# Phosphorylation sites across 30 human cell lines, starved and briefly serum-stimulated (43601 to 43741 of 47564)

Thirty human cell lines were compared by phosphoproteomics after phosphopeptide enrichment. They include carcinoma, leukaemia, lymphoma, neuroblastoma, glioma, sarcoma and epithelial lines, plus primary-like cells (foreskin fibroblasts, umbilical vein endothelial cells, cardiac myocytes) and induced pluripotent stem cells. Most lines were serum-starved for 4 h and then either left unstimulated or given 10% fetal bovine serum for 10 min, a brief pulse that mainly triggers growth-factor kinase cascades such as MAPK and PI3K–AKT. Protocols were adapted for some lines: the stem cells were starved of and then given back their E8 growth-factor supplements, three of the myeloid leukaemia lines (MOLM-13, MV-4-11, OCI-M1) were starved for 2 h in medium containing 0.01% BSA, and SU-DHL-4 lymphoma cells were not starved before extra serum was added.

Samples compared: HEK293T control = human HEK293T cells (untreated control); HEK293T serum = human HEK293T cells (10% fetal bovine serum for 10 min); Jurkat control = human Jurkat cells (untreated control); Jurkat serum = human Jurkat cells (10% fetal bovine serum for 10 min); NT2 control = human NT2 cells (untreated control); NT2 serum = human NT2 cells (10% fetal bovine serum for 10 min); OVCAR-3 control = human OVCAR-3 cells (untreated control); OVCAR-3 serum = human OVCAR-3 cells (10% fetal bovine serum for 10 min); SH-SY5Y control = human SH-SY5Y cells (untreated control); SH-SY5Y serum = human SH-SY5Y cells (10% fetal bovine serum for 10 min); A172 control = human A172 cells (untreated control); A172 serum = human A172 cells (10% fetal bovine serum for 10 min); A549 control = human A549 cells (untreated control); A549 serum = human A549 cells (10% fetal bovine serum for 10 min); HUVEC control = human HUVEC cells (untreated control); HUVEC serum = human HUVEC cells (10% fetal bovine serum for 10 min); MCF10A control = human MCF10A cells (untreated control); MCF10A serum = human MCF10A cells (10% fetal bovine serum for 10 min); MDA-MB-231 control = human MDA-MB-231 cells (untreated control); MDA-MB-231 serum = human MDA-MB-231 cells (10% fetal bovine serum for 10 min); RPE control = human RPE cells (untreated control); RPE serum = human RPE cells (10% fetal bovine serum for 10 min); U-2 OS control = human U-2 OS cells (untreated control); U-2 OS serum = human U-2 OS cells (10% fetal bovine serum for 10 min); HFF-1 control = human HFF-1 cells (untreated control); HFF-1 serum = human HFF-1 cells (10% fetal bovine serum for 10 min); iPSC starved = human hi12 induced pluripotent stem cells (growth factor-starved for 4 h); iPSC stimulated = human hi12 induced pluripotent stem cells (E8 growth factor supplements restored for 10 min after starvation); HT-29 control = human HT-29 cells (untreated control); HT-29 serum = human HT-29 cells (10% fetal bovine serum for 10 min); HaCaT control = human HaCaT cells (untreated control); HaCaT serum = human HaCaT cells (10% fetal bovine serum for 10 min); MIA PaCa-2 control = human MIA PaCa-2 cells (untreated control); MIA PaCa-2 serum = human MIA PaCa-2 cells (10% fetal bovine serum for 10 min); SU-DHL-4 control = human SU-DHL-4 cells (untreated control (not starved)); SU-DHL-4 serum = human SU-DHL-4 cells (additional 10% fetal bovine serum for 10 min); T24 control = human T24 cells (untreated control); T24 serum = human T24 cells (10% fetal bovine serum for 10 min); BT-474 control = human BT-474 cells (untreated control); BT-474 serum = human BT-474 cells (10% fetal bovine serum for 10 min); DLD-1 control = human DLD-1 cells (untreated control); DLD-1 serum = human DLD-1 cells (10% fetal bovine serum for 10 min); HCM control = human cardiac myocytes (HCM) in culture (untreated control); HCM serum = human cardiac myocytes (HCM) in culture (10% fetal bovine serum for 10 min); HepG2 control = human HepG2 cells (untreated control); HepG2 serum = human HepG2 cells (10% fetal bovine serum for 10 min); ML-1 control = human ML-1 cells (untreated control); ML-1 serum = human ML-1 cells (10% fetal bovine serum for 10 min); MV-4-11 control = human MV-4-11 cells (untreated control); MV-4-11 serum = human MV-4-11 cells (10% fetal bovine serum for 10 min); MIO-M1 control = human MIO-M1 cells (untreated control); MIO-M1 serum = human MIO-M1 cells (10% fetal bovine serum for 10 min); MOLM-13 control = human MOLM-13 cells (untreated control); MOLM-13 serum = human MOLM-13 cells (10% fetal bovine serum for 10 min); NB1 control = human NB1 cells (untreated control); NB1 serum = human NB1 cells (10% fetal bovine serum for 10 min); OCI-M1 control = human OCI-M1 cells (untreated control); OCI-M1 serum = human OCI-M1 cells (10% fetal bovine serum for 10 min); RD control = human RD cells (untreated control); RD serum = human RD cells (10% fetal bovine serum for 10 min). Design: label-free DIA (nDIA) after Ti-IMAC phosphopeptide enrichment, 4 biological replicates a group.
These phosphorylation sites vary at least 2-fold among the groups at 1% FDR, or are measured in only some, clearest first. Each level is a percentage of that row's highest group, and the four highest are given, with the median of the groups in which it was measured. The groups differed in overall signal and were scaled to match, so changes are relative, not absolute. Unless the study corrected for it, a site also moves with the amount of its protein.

- ELF1 S167, ETS-related transcription factor Elf-1 [P32519] | Jurkat control (100), SU-DHL-4 control (65), HaCaT control (64), Jurkat serum (51), median of 10 (33)
- ADAM19 S880, Disintegrin and metalloproteinase domain-containing protein 19 [Q9H013] | A172 control (100), HUVEC control (49), RPE control (34), A172 serum (30), median of 6 (30)
- CEP55 T430, Centrosomal protein of 55 kDa [Q53EZ4] | A172 control (100), OVCAR-3 control (78), Jurkat serum (34), Jurkat control (28), median of 6 (28)
- POLD1 S665, DNA polymerase delta catalytic subunit [P28340] | SU-DHL-4 serum (100), A549 serum (96), Jurkat serum (86), A549 control (71), median of 32 (35)
- KMT2D S3624, Histone-lysine N-methyltransferase 2D [O14686] | HepG2 control (100), BT-474 control (70), BT-474 serum (57), SU-DHL-4 control (37), median of 8 (29)
- PIAS1 T487, E3 SUMO-protein ligase PIAS1 [O75925] | Jurkat control (100), MV-4-11 serum (62), MV-4-11 control (51), OVCAR-3 control (37), median of 12 (26)
- ELP3 S10, Elongator complex protein 3 [Q9H9T3] | HepG2 control (100), HepG2 serum (83), MV-4-11 control (14), MV-4-11 serum (9)
- AKAP12 T184, A-kinase anchor protein 12 [Q02952] | ML-1 control (100), ML-1 serum (59), HCM control (17), HCM serum (11)
- ALMS1 S3781, Centrosome-associated protein ALMS1 [Q8TCU4] | MDA-MB-231 serum (100), HaCaT serum (86), HaCaT control (12), MDA-MB-231 control (6)
- ZNF397 S31, Zinc finger protein 397 [Q8NF99] | Jurkat control (100), iPSC stimulated (48), Jurkat serum (34), iPSC starved (10)
- TP53BP2 S71, Apoptosis-stimulating of p53 protein 2 [Q13625] | DLD-1 control (100), U-2 OS serum (70), DLD-1 serum (62), OVCAR-3 control (11), median of 6 (11)
- LMO7 T1448, LIM domain only protein 7 [Q8WWI1] | HFF-1 control (100), HFF-1 serum (5)
- ETFDH T38, Electron transfer flavoprotein-ubiquinone oxidoreductase, mitochondrial [Q16134] | iPSC stimulated (100), NT2 serum (93), SH-SY5Y control (51), SH-SY5Y serum (42), median of 6 (42)
- PRRC2A S808, Protein PRRC2A [P48634] | SH-SY5Y control (100), NT2 control (97), HEK293T serum (93), HEK293T control (91), median of 56 (54)
- CPAP S726, Centrosomal P4.1-associated protein [Q9HC77] | Jurkat serum (100), Jurkat control (11)
- CAPS S126, Calcyphosin [Q13938] | HT-29 serum (100), MIO-M1 control (82), BT-474 control (77), HT-29 control (56), median of 8 (49)
- JUP Y20, Junction plakoglobin [P14923] | MCF10A serum (100), MCF10A control (96), BT-474 control (83), HT-29 control (49), median of 6 (49)
- EPHX1 Y299, Epoxide hydrolase 1 [P07099] | ML-1 control (100), ML-1 serum (34), A549 control (33), A549 serum (20), median of 6 (20)
- SRRM2 S1012, Serine/arginine repetitive matrix protein 2 [Q9UQ35] | HFF-1 control (100), MIO-M1 control (51), MIO-M1 serum (33), HFF-1 serum (27)
- SYNJ1 S1514, Synaptojanin-1 [O43426] | DLD-1 control (100), DLD-1 serum (9)
- BRF1 Y481, Transcription factor IIIB 90 kDa subunit [Q92994] | MCF10A serum (100), MCF10A control (11)
- PNKP S114, Bifunctional polynucleotide phosphatase/kinase [Q96T60] | RD serum (100), OCI-M1 control (93), ML-1 control (93), RD control (86), median of 12 (40)
- MYRF Y343, Myelin regulatory factor [Q9Y2G1] | A549 serum (100), RPE serum (14), RPE control (14), A549 control (8)
- UBE2J1 S268, Ubiquitin-conjugating enzyme E2 J1 [Q9Y385] | RD serum (100), RD control (89), OCI-M1 serum (25), OCI-M1 control (9)
- TCF20 S525, Transcription factor 20 [Q9UGU0] | U-2 OS serum (100), MOLM-13 serum (73), MOLM-13 control (61), U-2 OS control (60), median of 10 (30)
- HCN4 S1026, Potassium/sodium hyperpolarization-activated cyclic nucleotide-gated channel 4 [Q9Y3Q4] | NT2 control (100), NT2 serum (76), NB1 control (10), NB1 serum (8)
- CLASP1 S558, CLIP-associating protein 1 [Q7Z460] | SH-SY5Y control (100), SH-SY5Y serum (78), Jurkat serum (14), Jurkat control (14)
- RTL10 S34, Protein Bop [Q7L3V2] | HT-29 serum (100), HT-29 control (15)
- L1TD1 S298, LINE-1 type transposase domain-containing protein 1 [Q5T7N2] | iPSC starved (100), iPSC stimulated (94), NT2 control (37), NT2 serum (31)
- CYB5R3 T35, NADH-cytochrome b5 reductase 3 [P00387] | BT-474 control (100), BT-474 serum (8)
- MAP2K2 T17, Dual specificity mitogen-activated protein kinase kinase 2 [P36507] | HCM serum (100), HCM control (96), U-2 OS control (65), RPE control (64), median of 6 (64)
- NUP210 Y1884, Nuclear pore membrane glycoprotein 210 [Q8TEM1] | MV-4-11 control (100), MV-4-11 serum (89), OVCAR-3 serum (77), MOLM-13 serum (63), median of 8 (44)
- RAB11FIP2 S267, Rab11 family-interacting protein 2 [Q7L804] | OVCAR-3 control (100), OVCAR-3 serum (77), HFF-1 control (58), ML-1 control (51), median of 6 (51)
- SIPA1L3 T850, Signal-induced proliferation-associated 1-like protein 3 [O60292] | HCM control (100), HCM serum (88), MCF10A control (10), MCF10A serum (9)
- TOPBP1 T1221, DNA topoisomerase 2-binding protein 1 [Q92547] | MOLM-13 serum (100), MOLM-13 control (63), OCI-M1 serum (58), OCI-M1 control (50), median of 16 (30)
- YAP1 S388, Transcriptional coactivator YAP1 [P46937] | HCM control (100), HaCaT control (12), HCM serum (11), HaCaT serum (9)
- SHANK2 T742, SH3 and multiple ankyrin repeat domains protein 2 [Q9UPX8] | BT-474 control (100), BT-474 serum (12)
- TXNIP S361, Thioredoxin-interacting protein [Q9H3M7] | OCI-M1 serum (100), MDA-MB-231 serum (63), OCI-M1 control (43), MOLM-13 serum (40), median of 6 (40)
- LETM1 S190, Mitochondrial proton/calcium exchanger protein [O95202] | HUVEC serum (100), HepG2 control (95), SU-DHL-4 control (90), HepG2 serum (81), median of 14 (52)
- PIK3R4 S808, Phosphoinositide 3-kinase regulatory subunit 4 [Q99570] | ML-1 control (100), ML-1 serum (9)
- SLC12A7 S84, Solute carrier family 12 member 7 [Q9Y666] | U-2 OS serum (100), U-2 OS control (76), BT-474 control (22), BT-474 serum (16)
- OSBP S193, Oxysterol-binding protein 1 [P22059] | U-2 OS serum (100), OCI-M1 control (85), Jurkat serum (71), SU-DHL-4 serum (51), median of 10 (29)
- VSIR S298, V-type immunoglobulin domain-containing suppressor of T-cell activation [Q9H7M9] | OCI-M1 control (100), OCI-M1 serum (5)
- PALS1 S114, Protein PALS1 [Q8N3R9] | U-2 OS serum (100), U-2 OS control (10)
- CDCA2 S309, Cell division cycle-associated protein 2 [Q69YH5] | MOLM-13 control (100), MOLM-13 serum (81), MV-4-11 serum (45), DLD-1 control (40), median of 8 (26)
- KLF12 Y197, Krueppel-like factor 12 [Q9Y4X4] | HCM control (100), NT2 serum (81), NB1 serum (80), NT2 control (67), median of 12 (38)
- HDAC7 T52, Histone deacetylase 7 [Q8WUI4] | HCM serum (100), HaCaT control (76), HaCaT serum (69), HCM control (6)
- PPP1R35 S52, Protein phosphatase 1 regulatory subunit 35 [Q8TAP8] | RPE control (100), MIO-M1 control (97), A549 control (92), SH-SY5Y control (91), median of 60 (54)
- AFTPH S508, Aftiphilin [Q6ULP2] | MCF10A serum (100), HT-29 serum (81), HT-29 control (68), MCF10A control (66), median of 18 (43)
- STMN1 S139, Stathmin [P16949] | SU-DHL-4 serum (100), SU-DHL-4 control (42), T24 serum (15), Jurkat control (15), median of 6 (15)
- NFATC4 S81, Nuclear factor of activated T-cells, cytoplasmic 4 [Q14934] | HFF-1 serum (100), ML-1 serum (84), HCM serum (77), ML-1 control (67), median of 12 (26)
- TRA2A Y87, Transformer-2 protein homolog alpha [Q13595] | BT-474 serum (100), T24 control (75), SU-DHL-4 serum (35), T24 serum (19), median of 6 (19)
- LMO7 S1421, LIM domain only protein 7 [Q8WWI1] | HFF-1 control (100), HFF-1 serum (17)
- CBLB S529, E3 ubiquitin-protein ligase CBL-B [Q13191] | OVCAR-3 serum (100), OVCAR-3 control (97), SH-SY5Y control (93), NT2 control (57), median of 8 (32)
- CTDP1 S415, RNA polymerase II subunit A C-terminal domain phosphatase [Q9Y5B0] | Jurkat serum (100), DLD-1 control (31), Jurkat control (28), U-2 OS control (14), median of 6 (14)
- GAB2 S159, GRB2-associated-binding protein 2 [Q9UQC2] | OCI-M1 control (100), OCI-M1 serum (92), MV-4-11 control (62), MV-4-11 serum (6)
- DENND4A S1305, C-myc promoter-binding protein [Q7Z401] | RPE serum (100), RPE control (7)
- LARP7 S286, La-related protein 7 [Q4G0J3] | BT-474 control (100), BT-474 serum (69), OCI-M1 serum (64), MOLM-13 control (35), median of 10 (30)
- EPS8 S667, Epidermal growth factor receptor kinase substrate 8 [Q12929] | HT-29 control (100), HT-29 serum (77), OVCAR-3 serum (13), OVCAR-3 control (5)
- PPP1R7 Y327, Protein phosphatase 1 regulatory subunit 7 [Q15435] | HCM control (100), HCM serum (45), MV-4-11 serum (31), MDA-MB-231 control (23), median of 6 (23)
- KLHL14 T106, Kelch-like protein 14 [Q9P2G3] | OVCAR-3 serum (100), ML-1 serum (34), OVCAR-3 control (22), ML-1 control (14)
- ESCO2 S339, N-acetyltransferase ESCO2 [Q56NI9] | MOLM-13 serum (100), MOLM-13 control (79), SU-DHL-4 serum (58), MV-4-11 serum (41), median of 6 (41)
- APIP S61, Methylthioribulose-1-phosphate dehydratase [Q96GX9] | BT-474 serum (100), RD control (92), BT-474 control (81), MIO-M1 serum (81), median of 22 (40)
- ATAD2B S157, ATPase family AAA domain-containing protein 2B [Q9ULI0] | SH-SY5Y control (100), SH-SY5Y serum (49), iPSC starved (28), U-2 OS serum (22), median of 8 (21)
- HELZ S1179, Probable helicase with zinc finger domain [P42694] | MCF10A control (100), SH-SY5Y serum (99), iPSC starved (79), MIO-M1 control (70), median of 16 (44)
- CENPQ S31, Centromere protein Q [Q7L2Z9] | T24 serum (100), SH-SY5Y serum (71), SH-SY5Y control (44), HEK293T serum (41), median of 10 (39)
- GNPDA1 Y270, Glucosamine-6-phosphate deaminase 1 [P46926] | HUVEC control (100), A172 control (89), A172 serum (85), HUVEC serum (80), median of 6 (80)
- ATAD2 Y164, ATPase family AAA domain-containing protein 2 [Q6PL18] | Jurkat control (100), Jurkat serum (86), SH-SY5Y serum (12), SH-SY5Y control (9)
- LYN Y321, Tyrosine-protein kinase Lyn [P07948] | SU-DHL-4 serum (100), MOLM-13 serum (45), MV-4-11 serum (30), MV-4-11 control (26), median of 8 (18)
- SQSTM1 S294, Sequestosome-1 [Q13501] | BT-474 control (100), MDA-MB-231 control (73), MDA-MB-231 serum (25), BT-474 serum (8)
- KMT2A S142, Histone-lysine N-methyltransferase 2A [Q03164] | U-2 OS serum (100), OCI-M1 control (46), OCI-M1 serum (31), Jurkat serum (30), median of 14 (17)
- PSMD4 S358, 26S proteasome non-ATPase regulatory subunit 4 [P55036] | T24 control (100), OVCAR-3 serum (58), OVCAR-3 control (38), iPSC starved (37), median of 10 (35)
- PDE4DIP S697, Myomegalin [Q5VU43] | HFF-1 control (100), HCM control (60), HCM serum (42), HFF-1 serum (25), median of 6 (25)
- VAT1 S66, Synaptic vesicle membrane protein VAT-1 homolog [Q99536] | Jurkat serum (100), Jurkat control (66), MV-4-11 control (41), HCM serum (39), median of 6 (39)
- NOA1 S419, Nitric oxide-associated protein 1 [Q8NC60] | iPSC stimulated (100), NT2 serum (73), U-2 OS serum (72), U-2 OS control (37), median of 6 (37)
- TBC1D31 S1014, TBC1 domain family member 31 [Q96DN5] | T24 serum (100), T24 control (10)
- TNS2 S1112, Tensin-2 [Q63HR2] | T24 control (100), HT-29 control (84), T24 serum (16), HT-29 serum (7)
- NCKAP5L T1262, Nck-associated protein 5-like [Q9HCH0] | OVCAR-3 control (100), NB1 serum (51), OVCAR-3 serum (45), NB1 control (43), median of 6 (43)
- IFT88 S744, Intraflagellar transport protein 88 homolog [Q13099] | HaCaT serum (100), HT-29 serum (95), T24 serum (85), HT-29 control (44), median of 6 (44)
- MINK1 S462, Misshapen-like kinase 1 [Q8N4C8] | HEK293T serum (100), HEK293T control (8)
- ZFR S476, Zinc finger RNA-binding protein [Q96KR1] | OVCAR-3 serum (100), OVCAR-3 control (88), MDA-MB-231 control (54), MDA-MB-231 serum (39), median of 12 (22)
- PRKAG2 S219, 5'-AMP-activated protein kinase subunit gamma-2 [Q9UGJ0] | MV-4-11 serum (100), RD serum (77), RD control (66), MV-4-11 control (55), median of 6 (55)
- KIF26B T1784, Kinesin-like protein KIF26B [Q2KJY2] | SH-SY5Y control (100), SH-SY5Y serum (8)
- ASB9 S243, Ankyrin repeat and SOCS box protein 9 [Q96DX5] | ML-1 control (100), ML-1 serum (72), MDA-MB-231 serum (37), MDA-MB-231 control (27), median of 8 (25)
- CNK3/IPCEF1 S891, CNK3/IPCEF1 fusion protein [G9CGD6] | Jurkat control (100), Jurkat serum (94), MV-4-11 serum (80), MV-4-11 control (79), median of 6 (79)
- TRIM28 T226, Transcription intermediary factor 1-beta [Q13263] | MOLM-13 control (100), MOLM-13 serum (5)
- DPPA4 S33, Developmental pluripotency-associated protein 4 [Q7L190] | iPSC stimulated (100), NT2 serum (68), NT2 control (42), iPSC starved (23)
- TET2 S936, Methylcytosine dioxygenase TET2 [Q6N021] | OCI-M1 serum (100), OCI-M1 control (90), Jurkat control (33), Jurkat serum (6)
- PLEC T162, Plectin [Q15149] | HCM control (100), HCM serum (94), HUVEC serum (15), HUVEC control (15)
- RIF1 S1709, Telomere-associated protein RIF1 [Q5UIP0] | OCI-M1 control (100), OCI-M1 serum (42), Jurkat serum (35), Jurkat control (8)
- SLC29A1 T248, Equilibrative nucleoside transporter 1 [Q99808] | RPE control (100), RPE serum (7)
- AHNAK2 S5057, Protein AHNAK2 [Q8IVF2] | HCM serum (100), MDA-MB-231 control (61), HCM control (50), MDA-MB-231 serum (9)
- GNL1 S109, Guanine nucleotide-binding protein-like 1 [P36915] | MOLM-13 control (100), MOLM-13 serum (41), OCI-M1 serum (15), OCI-M1 control (7)
- DCAF1 S289, DDB1- and CUL4-associated factor 1 [Q9Y4B6] | HaCaT serum (100), SH-SY5Y serum (87), SH-SY5Y control (16), HaCaT control (10)
- MAST3 T822, Microtubule-associated serine/threonine-protein kinase 3 [O60307] | MV-4-11 serum (100), MV-4-11 control (78), MOLM-13 serum (36), HCM serum (35), median of 6 (35)
- IL16 S946, Pro-interleukin-16 [Q14005] | MV-4-11 control (100), MV-4-11 serum (75), HFF-1 serum (24), HFF-1 control (8)
- MACF1 S3380, Microtubule-actin cross-linking factor 1, isoforms 1/2/3/4/5 [Q9UPN3] | HUVEC control (100), HUVEC serum (90), RD control (73), RD serum (60), median of 8 (29)
- MAP1S S929, Microtubule-associated protein 1S [Q66K74] | HCM serum (100), HUVEC serum (73), HCM control (66), NB1 serum (47), median of 8 (35)
- ARHGAP31 S1072, Rho GTPase-activating protein 31 [Q2M1Z3] | U-2 OS serum (100), MDA-MB-231 control (27), U-2 OS control (25), MDA-MB-231 serum (5)
- SPEN T838, Msx2-interacting protein [Q96T58] | OVCAR-3 serum (100), U-2 OS serum (94), A549 control (73), SH-SY5Y serum (68), median of 22 (30)
- CDV3 S41, Protein CDV3 homolog [Q9UKY7] | MOLM-13 serum (100), MOLM-13 control (9)
- RSRC2 S27, Arginine/serine-rich coiled-coil protein 2 [Q7L4I2] | SU-DHL-4 serum (100), SU-DHL-4 control (23), MIO-M1 serum (22), MIO-M1 control (12), median of 6 (12)
- SNX19 S733, Sorting nexin-19 [Q92543] | iPSC stimulated (100), iPSC starved (51), MIO-M1 control (50), BT-474 control (42), median of 8 (38)
- GRK2 S455, Beta-adrenergic receptor kinase 1 [P25098] | MOLM-13 control (100), MOLM-13 serum (82), OCI-M1 control (24), OCI-M1 serum (11)
- SHROOM3 T1474, Protein Shroom3 [Q8TF72] | MIA PaCa-2 serum (100), A172 serum (93), MIA PaCa-2 control (68), A172 control (11)
- FAM168A Y135, Protein FAM168A [Q92567] | DLD-1 serum (100), OCI-M1 serum (81), DLD-1 control (18), OCI-M1 control (8)
- MCM2 T757, DNA replication licensing factor MCM2 [P49736] | MOLM-13 serum (100), OCI-M1 serum (93), MOLM-13 control (84), iPSC stimulated (81), median of 6 (81)
- HAUS1 S83, HAUS augmin-like complex subunit 1 [Q96CS2] | iPSC stimulated (100), iPSC starved (65), MDA-MB-231 control (53), OCI-M1 serum (27), median of 10 (24)
- BIRC6 T1710, Dual E2 ubiquitin-conjugating enzyme/E3 ubiquitin-protein ligase BIRC6 [Q9NR09] | U-2 OS control (100), A549 control (92), U-2 OS serum (90), A549 serum (78), median of 12 (42)
- GBF1 S1345, Golgi-specific brefeldin A-resistance guanine nucleotide exchange factor 1 [Q92538] | HUVEC control (100), RD control (85), ML-1 control (80), NB1 control (60), median of 10 (55)
- MAP3K13 S572, Mitogen-activated protein kinase kinase kinase 13 [O43283] | HepG2 control (100), HT-29 serum (40), HepG2 serum (23), HT-29 control (6)
- TCF7L1 S432, Transcription factor 7-like 1 [Q9HCS4] | iPSC starved (100), iPSC stimulated (76), NT2 control (52), NT2 serum (25)
- SRSF9 S193, Serine/arginine-rich splicing factor 9 [Q13242] | SU-DHL-4 serum (100), Jurkat control (90), T24 serum (52), SU-DHL-4 control (45), median of 10 (23)
- TIAM1 Y103, Rho guanine nucleotide exchange factor TIAM1 [Q13009] | NB1 serum (100), MDA-MB-231 serum (97), NB1 control (78), MDA-MB-231 control (77), median of 6 (77)
- AGBL5 S658, Cytosolic carboxypeptidase-like protein 5 [Q8NDL9] | Jurkat control (100), Jurkat serum (80), U-2 OS serum (14), U-2 OS control (11)
- IRS4 S846, Insulin receptor substrate 4 [O14654] | HEK293T serum (100), HEK293T control (8)
- TTN S14558, Titin [Q8WZ42] | RD control (100), RD serum (88), Jurkat control (31), Jurkat serum (10)
- CXXC1 S6, CXXC-type zinc finger protein 1 [Q9P0U4] | Jurkat control (100), Jurkat serum (7)
- RETREG1 S281, Reticulophagy regulator 1 [Q9H6L5] | Jurkat control (100), Jurkat serum (46), NB1 control (10), NB1 serum (6)
- FMNL1 Y973, Formin-like protein 1 [O95466] | Jurkat serum (100), MOLM-13 control (35), Jurkat control (33), MOLM-13 serum (6)
- BMAL1 T527, Basic helix-loop-helix ARNT-like protein 1 [O00327] | DLD-1 control (100), HT-29 control (91), HT-29 serum (63), ML-1 control (56), median of 10 (49)
- PPM1D S543, Protein phosphatase 1D [O15297] | BT-474 control (100), BT-474 serum (95), NB1 control (26), NB1 serum (24)
- MSX1 S148, Homeobox protein MSX-1 [P28360] | HepG2 control (100), HepG2 serum (98), HEK293T serum (84), HEK293T control (62), median of 6 (62)
- SH2D3C S22, SH2 domain-containing protein 3C [Q8N5H7] | SU-DHL-4 control (100), SU-DHL-4 serum (49), MV-4-11 control (19), MV-4-11 serum (17), median of 6 (17)
- POC5 S17, Centrosomal protein POC5 [Q8NA72] | OCI-M1 control (100), SH-SY5Y control (17), OCI-M1 serum (11), SH-SY5Y serum (5)
- CLIC6 S112, Chloride intracellular channel protein 6 [Q96NY7] | NT2 serum (100), MDA-MB-231 serum (55), MDA-MB-231 control (16), NT2 control (10)
- G6PD S117, Glucose-6-phosphate 1-dehydrogenase [P11413] | A549 control (100), A549 serum (93), ML-1 serum (29), MOLM-13 serum (17), median of 8 (14)
- ICE1 S1588, Little elongation complex subunit 1 [Q9Y2F5] | iPSC starved (100), Jurkat control (91), Jurkat serum (87), U-2 OS control (85), median of 22 (26)
- SLC43A3 T258, Equilibrative nucleobase transporter 1 [Q8NBI5] | OCI-M1 control (100), Jurkat control (28), MDA-MB-231 control (23), OCI-M1 serum (14), median of 6 (14)
- ARHGAP29 S983, Rho GTPase-activating protein 29 [Q52LW3] | OVCAR-3 serum (100), HUVEC control (36), HUVEC serum (9), OVCAR-3 control (5)
- STAC2 S174, SH3 and cysteine-rich domain-containing protein 2 [Q6ZMT1] | NB1 serum (100), NB1 control (76), BT-474 control (65), ML-1 serum (29), median of 6 (29)
- HECTD1 Y1338, E3 ubiquitin-protein ligase HECTD1 [Q9ULT8] | MCF10A control (100), MCF10A serum (46), T24 control (30), A172 control (29), median of 6 (29)
- EXPH5 S171, Exophilin-5 [Q8NEV8] | DLD-1 control (100), DLD-1 serum (60), OVCAR-3 serum (17), OVCAR-3 control (9)
- IKZF1 S13, DNA-binding protein Ikaros [Q13422] | Jurkat control (100), SU-DHL-4 serum (84), SU-DHL-4 control (65), Jurkat serum (16)
- CDK5RAP2 S843, CDK5 regulatory subunit-associated protein 2 [Q96SN8] | Jurkat control (100), OVCAR-3 serum (14), Jurkat serum (10), OVCAR-3 control (7)
- PPP1R10 T273, Serine/threonine-protein phosphatase 1 regulatory subunit 10 [Q96QC0] | T24 control (100), MDA-MB-231 serum (42), NB1 serum (21), MDA-MB-231 control (19), median of 8 (18)
- MFHAS1 S628, Malignant fibrous histiocytoma-amplified sequence 1 [Q9Y4C4] | DLD-1 control (100), DLD-1 serum (98), HCM control (55), HCM serum (53), median of 6 (53)
- ANXA6 S648, Annexin A6 [P08133] | MV-4-11 serum (100), MV-4-11 control (79), SU-DHL-4 control (12), SU-DHL-4 serum (7)
- TSHZ1 T628, Teashirt homolog 1 [Q6ZSZ6] | MIO-M1 serum (100), MV-4-11 control (98), HFF-1 serum (96), MIO-M1 control (81), median of 14 (45)
- APPL2 S16, DCC-interacting protein 13-beta [Q8NEU8] | OVCAR-3 control (100), OVCAR-3 serum (81), A172 control (28), A172 serum (22), median of 12 (14)
- TFDP2 Y82, Transcription factor Dp-2 [Q14188] | SH-SY5Y control (100), iPSC starved (72), SH-SY5Y serum (57), Jurkat serum (41), median of 6 (41)